# Plasma metabolites in Dp16 Down syndrome model and wild-type mice fed low-fat or high-fat diet

Dp16 mice carry a duplication of the region of mouse chromosome 16 that corresponds to much of human chromosome 21, and serve as a model of Down syndrome (trisomy 21). Male and female Dp16 and wild-type littermates ate either a low-fat (6% of calories from fat) or a lard-based high-fat (60% of calories from fat) diet for 8 weeks from 4 weeks of age. Blood plasma was then extracted with organic solvent and profiled by liquid chromatography-mass spectrometry in negative ion mode.

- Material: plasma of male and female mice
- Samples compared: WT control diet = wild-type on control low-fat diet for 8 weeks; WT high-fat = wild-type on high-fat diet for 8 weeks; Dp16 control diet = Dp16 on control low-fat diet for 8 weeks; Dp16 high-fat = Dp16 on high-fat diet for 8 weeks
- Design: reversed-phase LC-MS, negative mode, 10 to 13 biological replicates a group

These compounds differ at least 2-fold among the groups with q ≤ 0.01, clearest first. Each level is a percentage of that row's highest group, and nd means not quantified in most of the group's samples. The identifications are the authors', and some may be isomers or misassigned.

| Metabolite | WT control diet | WT high-fat | Dp16 control diet | Dp16 high-fat |
| --- | --- | --- | --- | --- |
| CAR 20:4 | 26 | 100 | 23 | 90 |
| FA 16:1 | 100 | 51 | 99 | 46 |
| 2-Phosphoglyceric acid or 3-Phosphoglyceric acid | 42 | 100 | 27 | 71 |
| Phosphoenolpyruvic acid | 60 | 100 | 30 | 89 |
| 4-Acetamidobutanoic acid | 100 | 51 | 88 | 46 |
| Biliverdin | 100 | 47 | 100 | 71 |

Palmitoleic acid (FA 16:1) is about half as abundant on the high-fat diet in both genotypes, which fits suppression of de novo fatty acid synthesis when dietary fat is plentiful. Arachidonoyl-carnitine (CAR 20:4) runs the other way and is higher on the high-fat diet. Phosphoenolpyruvate and phosphoglycerate are also higher on the high-fat diet, but these glycolytic intermediates are largely intracellular, so plasma levels may partly reflect blood cells or haemolysis during collection.